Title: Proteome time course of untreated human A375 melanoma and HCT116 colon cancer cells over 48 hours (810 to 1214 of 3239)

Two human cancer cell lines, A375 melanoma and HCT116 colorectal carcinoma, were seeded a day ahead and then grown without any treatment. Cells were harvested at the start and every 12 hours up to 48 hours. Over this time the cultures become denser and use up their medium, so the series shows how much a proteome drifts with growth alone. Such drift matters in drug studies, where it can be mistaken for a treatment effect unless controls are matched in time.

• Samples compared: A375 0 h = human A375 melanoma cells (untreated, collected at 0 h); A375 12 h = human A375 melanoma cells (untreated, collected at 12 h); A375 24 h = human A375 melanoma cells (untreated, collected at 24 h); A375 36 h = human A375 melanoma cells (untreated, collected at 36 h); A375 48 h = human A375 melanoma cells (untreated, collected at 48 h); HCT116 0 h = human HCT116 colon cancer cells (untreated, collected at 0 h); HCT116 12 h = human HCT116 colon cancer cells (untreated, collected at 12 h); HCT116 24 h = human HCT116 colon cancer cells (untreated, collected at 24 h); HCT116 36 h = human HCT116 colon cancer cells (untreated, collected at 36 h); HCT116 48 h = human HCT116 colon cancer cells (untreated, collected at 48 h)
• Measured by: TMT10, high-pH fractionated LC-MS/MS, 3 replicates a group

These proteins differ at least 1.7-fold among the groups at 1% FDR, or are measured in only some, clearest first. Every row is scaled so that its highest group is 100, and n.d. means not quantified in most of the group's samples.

Symbol,A375 0 h,A375 12 h,A375 24 h,A375 36 h,A375 48 h,HCT116 0 h,HCT116 12 h,HCT116 24 h,HCT116 36 h,HCT116 48 h
MLPH,37,32,26,29,23,95,100,85,69,55
TANC2,51,54,63,77,100,49,40,40,43,47
JAG1,44,41,37,38,36,63,70,68,85,100
ABCD3,49,49,50,53,57,87,90,95,97,100
PNMA8A,96,100,91,89,91,23,22,23,22,22
CGN,40,39,37,36,33,85,89,88,96,100
FER,42,41,42,46,50,83,88,91,98,100
FAAH,41,32,26,37,33,90,86,74,80,100
MVD,31,31,31,34,40,77,83,88,89,100
SOD2,40,41,40,43,47,83,82,89,95,100
SLC25A13,83,84,96,99,100,42,40,39,40,40
SMURF2,62,56,47,43,42,92,100,90,94,99
NEXN,100,80,63,49,42,24,21,15,17,17
CHORDC1,51,52,55,49,45,80,76,100,79,86
SMCHD1,58,55,48,48,50,93,95,98,97,100
TOE1,100,96,89,81,77,56,50,49,48,41
CSRP2,100,96,82,73,61,23,28,34,34,41
SMAP2,92,91,94,98,100,40,38,38,38,38
MCCC2,77,84,100,97,99,49,49,54,56,58
NT5DC1,43,44,39,38,38,91,84,91,96,100
PYROXD1,100,87,68,58,49,73,70,61,56,44
THAP4,62,55,49,42,38,96,100,93,90,83
OTUD5,93,100,93,76,63,39,37,39,38,36
SLC20A1,57,59,73,88,100,43,46,49,48,45
PLEKHG3,37,38,38,42,40,81,85,88,92,100
SYNE3,98,100,100,97,97,58,57,48,43,42
MYO1B,58,54,51,49,51,92,91,93,94,100
FHOD1,96,95,98,97,100,48,46,45,45,45
ECH1,43,60,37,100,30,19,22,20,22,26
P3H4,68,74,88,90,100,42,41,46,49,51
FAM83F,21,20,32,28,33,91,85,90,100,99
NDUFA6,46,45,50,51,60,78,86,91,91,100
ETS1,100,74,50,33,31,36,30,22,21,20
NHERF1,41,42,39,37,38,84,88,89,92,100
MRRF,64,53,40,39,38,100,95,90,88,87
STX16,68,68,71,77,100,54,44,40,41,39
CHKA,87,79,64,50,42,95,100,95,91,86
RFX5,62,71,77,85,100,32,32,32,34,41
ATAD2,77,70,60,50,44,97,99,100,93,86
CD2AP,43,45,50,50,53,82,87,100,100,99
GALNT12,30,29,26,26,30,65,78,80,91,100
HNMT,55,51,66,82,100,19,17,15,16,15
PODXL,41,43,45,51,51,86,89,86,93,100
TNFRSF10A,46,42,31,30,30,100,88,84,75,62
IGF2BP3,58,62,76,83,100,45,46,49,52,60
PTGR1,34,39,43,43,49,62,70,79,86,100
PLAT,85,79,100,91,82,37,27,27,27,29
TCEA2,62,66,79,84,100,34,29,34,38,44
STX4,80,85,90,90,100,46,43,46,47,46
ANXA4,45,50,63,68,84,65,75,81,87,100
ROBO1,78,90,94,94,100,35,41,31,29,29
TRIM16,43,48,45,39,37,100,97,83,73,52
NEFL,95,94,100,93,89,42,42,33,35,35
PAPSS2,75,70,74,79,100,42,40,40,43,49
TTC19,44,49,60,63,76,79,94,99,99,100
NLRP2,35,33,24,21,25,100,99,90,89,87
SUSD2,38,41,48,50,57,61,66,73,77,100
LRRC8E,54,48,40,42,44,100,96,94,96,96
OSTM1,93,96,96,98,100,44,44,47,49,51
ARL6IP5,52,65,88,94,100,39,48,55,59,65
B4GAT1,100,92,76,79,78,61,48,36,34,36
NIPSNAP1,31,35,47,59,75,56,63,72,76,100
AIFM2,62,55,51,48,45,100,98,97,93,83
PHF21A,45,52,68,84,100,43,47,52,60,70
LYN,46,47,47,48,45,74,84,94,98,100
MMP16,39,51,76,80,100,22,26,19,19,19
MVP,40,46,55,65,79,78,79,84,89,100
SQLE,39,38,36,38,36,81,96,98,98,100
CTSA,56,67,91,94,100,47,53,64,67,74
TAGLN,37,36,31,32,25,98,100,87,68,44
RIMKLB,57,74,48,35,41,87,100,51,37,29
BRD3,54,54,73,85,100,28,38,29,31,33
TJP1,51,51,53,51,51,81,91,100,96,96
FBN1,72,80,82,89,100,33,34,36,36,32
ME1,44,46,49,48,49,82,96,97,96,100
TJP2,100,92,81,69,61,44,45,46,48,47
SFXN3,65,70,82,84,100,40,40,41,42,43
GLOD4,49,51,55,54,57,80,86,94,92,100
ZNF532,68,84,82,79,100,33,38,31,30,31
MICALL1,93,100,99,100,100,43,41,41,42,41
DYNC2LI1,45,60,79,85,100,28,32,43,44,44
BST1,100,93,96,96,95,26,21,22,23,24
GPATCH4,97,100,78,80,71,52,55,56,50,43
RAB32,98,100,100,98,98,30,28,23,22,23
RRM1,57,62,61,53,42,71,77,100,77,93
GCAT,52,40,28,29,32,100,86,72,80,86
MAP1B,94,98,100,95,96,50,48,52,52,52
PROM1,31,32,28,32,34,79,89,95,97,100
HSD17B8,27,35,41,52,56,66,68,77,85,100
TMED3,39,41,43,42,46,68,78,88,95,100
METTL9,100,91,70,70,70,56,41,37,38,36
DOCK11,79,80,85,98,100,35,33,33,31,34
TPPP3,71,61,74,74,100,22,23,23,23,24
WRN,49,45,48,50,57,88,89,92,98,100
DPYSL3,91,96,100,92,87,48,48,50,52,55
H6PD,50,54,60,78,100,37,38,36,40,47
LRPPRC,50,50,52,52,54,90,86,100,83,93
TMEM59,73,91,100,95,84,37,37,43,40,49
MLKL,100,91,87,82,78,54,51,45,45,43
PYGL,44,42,49,54,72,87,95,95,99,100
POLE4,68,92,100,76,53,30,43,58,56,52
FKBP11,89,99,96,100,98,31,31,24,23,24
TRAP1,51,51,53,52,53,89,95,100,97,100
PLCG1,78,80,89,90,100,52,47,45,49,47
XPOT,100,99,99,96,97,63,55,53,52,47
MAPKAPK3,34,39,46,45,50,71,83,100,96,91
SETD1B,81,83,100,93,88,33,29,26,27,26
MRS2,40,38,39,40,39,82,91,89,96,100
TOM1L1,46,49,51,53,53,84,92,95,100,98
THTPA,62,67,76,85,100,35,34,33,36,37
ACADSB,38,43,54,58,70,57,63,80,86,100
MSX1,39,46,43,39,38,81,89,88,100,100
CD96,77,91,96,100,99,31,33,24,23,28
AKR1B1,63,78,61,100,62,32,37,34,34,34
JAG2,30,34,30,34,36,94,100,97,91,86
PTPRE,47,35,30,31,31,85,74,85,87,100
MCC,57,52,41,41,43,100,99,94,82,71
ALDH2,42,42,45,49,58,76,75,85,89,100
ARV1,92,100,96,86,83,15,15,17,15,12
HOOK2,31,33,37,40,46,82,85,90,96,100
SORD,50,49,54,54,60,83,88,89,91,100
ZMYND8,85,90,94,97,100,48,42,42,45,47
RAD50,76,78,84,85,100,51,53,54,53,49
NIT2,70,78,91,90,100,46,51,55,54,56
SERPINE1,42,28,23,25,22,100,87,58,47,45
SLC38A1,48,50,52,43,29,75,77,100,88,74
TIMM21,47,50,54,53,56,78,86,100,95,90
THEM4,99,88,94,97,100,39,35,28,29,28
BPHL,51,43,40,47,52,87,85,79,87,100
ZNF503,46,42,44,39,39,85,90,96,100,95
ELOA,92,94,100,92,92,45,44,48,45,44
SORBS1,63,81,100,82,82,36,37,46,50,61
TBC1D8B,36,34,30,30,30,86,79,81,87,100
DDX12P,60,55,39,39,33,100,91,81,82,77
XRCC3,82,60,45,46,40,100,97,71,75,72
RBPJ,80,88,98,98,100,45,48,48,44,45
SDSL,36,36,40,46,50,91,98,98,100,95
TARS2,86,89,92,94,100,47,43,45,43,52
ALAS1,59,54,44,40,37,100,96,85,87,73
SLC5A3,79,80,92,99,100,36,36,36,37,36
SDC1,43,45,47,37,33,51,65,99,100,88
RUNX1,100,78,63,51,42,46,48,42,42,40
CAT,60,70,89,94,100,45,45,51,58,74
IDI1,45,50,63,68,68,56,57,72,87,100
BUB1B,71,60,54,51,47,100,94,91,83,72
WASH3P/WASH2P/WASHC1,77,85,91,96,100,43,44,45,46,47
BNC2,88,92,100,85,89,23,24,23,29,23
GSTO2,24,28,25,34,33,82,91,88,100,100
VWA8,47,46,45,48,57,92,93,96,96,100
SGMS1,53,53,44,41,35,97,97,100,98,89
RHOF,42,37,31,30,27,93,100,94,87,81
TDP2,48,54,57,52,51,77,90,100,99,94
ACTG1,45,44,36,33,32,100,90,87,74,67
SKA1,67,61,51,43,35,88,94,100,89,68
TRPS1,71,78,89,87,100,26,25,23,22,25
FAM20B,100,65,52,55,61,77,51,32,32,34
CDCA8,89,75,63,54,46,99,99,100,91,80
RNF135,49,56,81,76,100,25,27,28,34,33
ERMP1,56,53,52,51,60,86,88,89,94,100
ELOVL4,80,76,89,87,100,22,25,22,24,24
HMGCL,31,33,42,50,70,70,73,78,90,100
YWHAH,41,43,43,42,40,87,63,100,62,81
SCML2,89,100,95,91,87,43,46,46,46,48
EEF1A1/EEF1A1P5,47,61,35,52,25,68,48,100,43,65
GPT2,70,66,61,52,43,84,93,100,91,68
GRSF1,43,45,45,43,37,89,83,100,77,82
KLC4,31,33,38,42,49,96,94,100,92,100
ZNF446,58,73,86,82,100,30,34,32,36,42
TMEM63A,71,71,87,88,100,42,37,36,39,43
TOP2A,100,81,65,52,44,63,65,67,58,49
EPN1,69,78,91,91,100,37,39,44,49,50
TRPV4,62,77,77,83,100,20,21,20,21,21
PAGE5,60,43,57,76,100,23,23,27,27,28
GGH,63,69,87,86,100,42,46,57,61,72
CAVIN3,100,92,82,74,66,47,44,39,44,43
ADGRL2,48,59,67,84,100,34,27,29,28,21
CST6,35,33,32,31,33,94,100,91,77,78
ABCC1,60,53,51,53,62,98,100,98,96,97
PATJ,47,44,35,36,38,100,92,89,92,91
AURKB,100,77,61,51,42,77,72,62,61,57
POLD4,41,58,78,83,100,20,20,22,22,25
FUCA2,43,40,42,40,43,87,83,86,95,100
ELAC2,76,72,62,56,48,100,99,93,90,83
TXLNA,100,98,88,85,76,48,49,52,51,49
EFNB1,30,27,31,30,29,59,75,100,90,89
SLBP,65,58,46,43,39,91,100,93,90,83
CYP4F11,37,48,67,54,40,72,100,87,85,100
TK1,69,58,50,42,39,88,86,100,82,90
PML,81,83,89,93,100,40,45,39,42,45
PPIL3,50,58,63,63,63,74,86,98,100,100
MSMO1,28,34,50,47,52,45,49,79,85,100
KIFBP,53,55,57,54,52,83,85,94,96,100
STK17A,100,96,86,83,76,42,42,40,38,32
HMMR,79,63,55,49,47,100,94,93,82,67
CROT,98,100,80,85,69,34,34,28,28,33
JCAD,19,18,17,17,18,66,57,57,73,100
KCNAB2,48,59,75,80,100,37,38,39,41,45
SELENOH,100,90,89,79,77,45,45,46,41,35
MST1R,39,37,25,30,30,86,88,82,89,100
GPSM1,74,72,76,84,100,46,43,40,43,44
RASA3,100,95,98,97,98,57,57,52,50,50
GLRX3,98,100,100,94,86,52,54,53,51,49
MTR,97,93,100,97,92,67,58,50,49,47
SNX9,48,48,53,57,68,87,92,100,97,98
NEIL2,42,44,36,35,41,98,100,94,95,98
DOCK4,82,70,81,90,100,52,38,30,31,30
WRNIP1,54,49,49,49,54,92,100,100,98,98
PEBP1,38,48,66,68,73,56,65,91,82,100
DPAGT1,68,77,100,97,98,35,39,48,50,50
ZFP36L2,100,92,83,75,59,48,53,38,40,35
ARHGEF1,84,84,92,96,100,51,50,52,52,51
WIPF3,30,29,26,31,29,81,94,88,100,97
GNPAT,46,47,51,51,54,62,60,66,80,100
TBCE,87,94,100,98,95,51,49,48,48,49
MYH9,59,56,56,53,51,98,88,100,78,82
CRELD1,42,44,57,73,100,41,40,42,44,48
RAD51,100,83,67,51,39,67,69,60,55,49
IRAK1,95,99,100,96,98,61,63,55,55,49
SEMA6B,35,34,43,45,39,60,74,81,98,100
IL1RAP,78,75,83,87,100,32,32,31,30,30
SHROOM2,100,90,86,79,79,38,40,38,37,38
PHF19,100,95,78,65,61,52,53,51,47,41
PLPBP,44,47,44,46,46,82,90,88,91,100
RAB31,43,38,39,43,47,90,88,87,90,100
ISOC1,42,39,38,40,39,87,91,95,95,100
MGLL,100,78,88,69,63,42,33,31,27,28
FKBP8,53,64,82,92,100,38,44,54,54,55
P3H1,90,88,95,94,100,48,49,49,49,50
PROSER2,43,43,41,38,41,87,100,95,84,79
OSBPL8,51,51,53,56,57,75,81,88,90,100
ERGIC1,70,73,81,86,100,47,48,57,59,64
PCDH1,75,87,97,100,99,46,44,48,58,65
PURA,68,77,83,100,84,37,37,41,41,40
VDAC2,49,53,60,59,63,79,93,100,99,100
ECHS1,66,72,86,100,80,44,50,53,55,59
ENDOG,42,40,37,33,37,85,85,100,99,92
FAM241B,40,40,52,40,37,100,96,87,98,92
AP1S2,100,100,94,88,88,52,55,42,45,39
TANK,39,36,36,45,48,98,96,91,100,98
ANO10,88,86,94,94,100,53,47,47,49,51
ABR,85,83,90,90,100,52,53,53,55,57
AFDN,52,51,53,56,62,89,94,94,96,100
TBC1D2,50,39,31,30,31,100,74,67,63,61
SLC3A2,91,88,71,60,49,88,100,93,82,63
TINAGL1,68,68,66,76,100,44,44,39,41,37
SALL1,100,81,86,78,69,29,32,23,29,25
STK4,70,75,91,90,100,40,42,47,48,49
TSEN54,54,54,52,53,54,91,100,93,99,93
NPEPPS,50,53,58,59,62,78,79,92,89,100
ANLN,100,75,63,54,49,100,92,88,78,71
MICB,31,35,36,32,33,65,85,85,87,100
MICA,36,34,25,23,23,89,100,91,83,79
MLLT11,78,87,90,100,82,17,19,9,8,22
DPY19L1,47,47,48,50,55,73,74,84,92,100
ACTC1/ACTG2/ACTA1/…,45,58,64,62,56,66,86,100,94,88
GTSE1,76,67,59,50,45,100,93,96,88,82
TMED2,38,39,45,59,32,71,25,100,35,68
ABCB6,73,86,98,97,100,50,49,52,56,58
SLC25A4,83,79,84,87,100,53,50,50,50,52
BGN,52,62,63,79,100,39,37,31,29,27
SEMA4D,35,43,49,51,53,55,64,77,92,100
CCN1,100,88,70,64,53,45,44,36,30,30
SRR,24,25,37,38,45,38,53,65,79,100
AFAP1L1,93,95,100,97,100,40,50,40,42,39
PRNP,75,78,100,98,93,40,47,50,49,50
WIPF1,59,64,69,79,100,21,19,17,19,21
SDF4,42,46,50,56,69,90,90,88,92,100
DOCK9,44,46,47,50,55,87,92,99,100,100
AMDHD1,36,35,44,35,43,79,88,86,92,100
CCNB2,98,75,60,52,44,100,91,87,78,63
ADNP2,46,48,47,45,47,85,89,100,96,92
RFLNB,50,42,32,28,41,94,81,69,83,100
GRIPAP1,82,80,87,93,100,55,51,48,50,52
RRP8,95,91,97,92,100,58,52,49,47,47
LRRC42,49,50,50,48,48,89,92,94,97,100
UTRN,76,74,76,84,100,57,53,50,53,60
DGLUCY,46,44,43,43,50,85,85,80,86,100
SLC7A11,52,57,61,58,45,81,87,100,90,64
DPH7,66,57,40,38,35,100,93,73,76,71
EGFL7,28,25,24,27,28,57,59,74,85,100
PLAUR,100,81,77,82,92,55,52,45,42,43
RIOX1,75,85,99,95,100,41,43,42,45,50
PURB,100,92,78,87,90,53,41,39,39,37
PICALM,87,84,92,93,100,53,54,54,55,57
M0QYT0,65,66,75,100,89,36,34,32,34,38
CPEB4,100,93,87,82,79,52,48,44,46,48
POU3F2/POU3F3,94,93,100,91,94,25,23,22,21,20
ENAH,80,84,93,98,100,49,52,57,57,56
EIF4G2,61,61,60,55,52,87,95,100,91,82
PRDM2,98,93,100,94,90,45,37,36,37,37
KIF3B,60,62,42,100,35,45,57,62,60,72
TRIB1,24,19,19,20,20,91,100,85,90,88
STX7,40,41,45,46,50,83,85,87,89,100
HECTD1,55,53,47,44,43,100,99,96,95,86
NPC2,32,37,47,45,44,49,65,100,61,85
UHRF1,90,79,65,53,46,90,96,100,89,81
RASSF1,100,69,47,42,35,90,67,53,52,49
PPP1R18,100,96,92,89,84,57,55,56,56,53
SFT2D2,100,96,100,99,93,56,48,48,48,50
C2orf69,50,51,52,52,52,91,100,98,95,96
ALDH6A1,40,33,37,44,66,71,67,76,88,100
MRPL1,48,51,59,56,58,79,91,100,96,91
SGPP1,44,41,48,42,47,88,88,100,100,98
ARFGEF3,47,45,44,40,41,88,92,100,99,99
TDRKH,61,73,83,82,100,39,44,44,51,56
EML2,51,51,57,68,93,76,75,78,85,100
ATP13A1,91,83,86,91,100,58,54,50,51,47
DVL1/DVL1P1,45,39,39,39,41,91,96,100,95,82
LTBP4,21,32,39,35,40,56,56,71,82,100
HBS1L,54,55,56,58,62,92,94,100,97,97
MEIS3P1/MEIS2/MEIS3,71,83,93,93,100,26,27,34,32,33
STAMBPL1,100,83,76,73,75,72,52,39,39,36
PPP4R3C,100,80,93,62,90,64,51,18,26,16
CIITA,100,99,80,70,50,27,32,28,24,28
APOO,67,73,88,90,100,48,48,57,57,59
LTBP3,50,55,69,82,100,47,40,49,60,62
LIG1,80,78,71,60,51,89,94,97,100,91
TEX10,100,94,94,91,93,66,58,55,56,54
CDC42EP3,95,86,88,86,100,45,46,46,45,48
PDZRN3,88,89,87,100,94,41,41,38,36,36
SOCS6,40,47,49,49,48,87,97,100,95,88
PCOLCE,53,59,69,79,100,27,33,22,20,22
MOCS2,78,78,100,77,77,38,40,44,49,48
RTF2,100,98,89,78,71,55,56,51,51,45
LMNB2,49,50,54,53,57,87,91,100,98,100
FAM3C,57,55,57,55,55,89,96,100,97,96
IGFBP7,33,33,45,66,100,19,16,15,14,18
WDR45,95,83,89,89,100,45,39,39,37,35
MAP1A,96,96,100,100,97,54,50,54,64,72
TMX3,96,92,97,95,100,51,44,43,43,43
DNAL1,48,50,51,51,54,83,94,98,97,100
LPIN1,76,82,93,91,100,45,40,37,42,45
SLC25A1,42,43,50,58,74,66,65,71,80,100
FASN,48,49,57,59,57,76,73,89,80,100
ELMOD2,32,31,37,37,43,68,70,82,89,100
TOM1L2,73,80,83,91,100,38,36,29,34,35
LZTFL1,72,74,85,90,100,50,51,50,53,57
HSPA12A,49,44,43,44,52,83,87,84,90,100
MTCL1,50,47,46,46,48,96,91,88,94,100
AMOTL1,62,67,76,83,100,37,37,33,34,34
QTRT1,73,76,88,92,100,47,49,49,50,50
MAP3K5,52,50,47,44,41,68,75,81,89,100
EIF4G3,79,80,88,90,100,46,45,45,48,50
PASK,63,54,48,46,46,100,97,92,93,89
SPATS2L,68,74,86,100,99,58,61,59,56,50
CHEK1,88,74,63,52,47,97,97,100,96,82
P4HB,40,41,41,43,37,93,51,100,52,81
TRUB1,53,52,59,56,55,88,90,100,99,98
SMARCD1,100,99,90,87,84,57,50,47,49,46
FLOT2,75,80,89,91,100,52,48,49,54,58
NMU,26,29,21,24,29,94,81,100,86,66
VAMP8,45,43,50,51,58,90,90,97,100,97
FSD1,77,81,84,93,100,44,45,45,45,47
VPS13A,76,77,84,87,100,43,45,41,43,46
AP3S1,55,55,52,51,53,92,100,100,98,94
MMP2,79,92,85,84,100,63,54,35,37,32
ARHGAP26,49,47,46,49,57,82,79,77,86,100
SCAI,40,46,45,44,51,71,75,84,92,100
DHRS11,63,70,83,85,100,44,39,34,39,40
BAG2,51,53,47,45,44,99,100,97,91,88
GIT2,74,80,90,91,100,52,53,56,57,55
TMEM263,90,85,80,74,100,54,42,39,44,48
ADGRE2,44,39,35,39,44,86,100,89,92,99
FMNL2,75,75,88,87,100,45,42,39,39,38
NDUFA10,50,57,73,76,93,65,76,90,94,100
DHFR,85,80,76,64,51,88,90,100,100,98
SLFN5,57,54,65,78,100,50,44,41,46,55
NECTIN2,44,43,45,50,62,96,99,98,97,100
ARHGEF40,81,79,79,90,100,49,49,39,43,45
ACP6,66,67,76,83,100,44,39,37,40,37
MPG,86,93,100,100,97,52,53,53,52,53
CD109,76,80,85,87,100,52,52,53,54,57
ISCA2,57,51,47,49,50,96,100,84,87,86
LDB1,66,75,87,88,100,45,51,58,63,63
ATOX1,73,91,100,99,99,38,44,54,54,58
CLMP,85,76,87,85,100,39,35,30,33,30
DDX49,100,88,74,59,47,78,81,72,68,57
GDA,74,69,61,55,53,100,97,99,91,86
NRP1,100,93,74,69,62,40,56,38,36,30
P4HA1,69,78,88,93,100,47,48,51,52,54
CLIC4,65,67,80,100,83,40,43,42,42,39
QDPR,77,71,75,86,100,52,51,45,48,46
MAGED2,65,74,89,93,100,48,52,56,60,62
SKA3,73,64,55,50,45,91,100,100,90,74
SEPTIN6,68,74,82,96,100,44,47,45,50,59
OIP5,72,66,52,53,38,99,100,98,98,80
HSP90AB1,41,46,50,48,48,79,79,99,94,100
GALK2,68,65,70,78,100,48,43,36,41,42
RDH13,39,39,41,42,47,90,100,100,96,94
TIPRL,76,85,96,96,100,47,57,56,61,57
TMEM230,78,84,84,88,100,45,45,52,49,45
TOR1AIP1,54,57,68,100,65,33,41,45,45,46
ORC5,60,58,54,52,51,100,99,99,99,94
P4HTM,32,34,28,31,35,80,87,82,92,100
XRCC4,54,53,53,51,50,85,91,96,96,100
KIF18B,100,79,65,56,48,92,89,71,67,61
DDX24,53,46,40,37,36,100,72,90,60,66
CSTB,46,48,63,63,64,72,84,95,100,94
PDS5B,94,95,99,97,100,55,53,55,59,60
KNSTRN,100,90,71,57,46,60,59,59,54,45
MECP2,60,60,74,81,100,40,41,43,45,47
AFAP1,66,74,85,93,100,38,44,35,35,37
CLIC3,31,27,27,28,29,80,75,62,72,100
INPPL1,69,71,81,83,100,55,47,42,47,53
HMGN5,36,38,44,50,60,60,57,69,75,100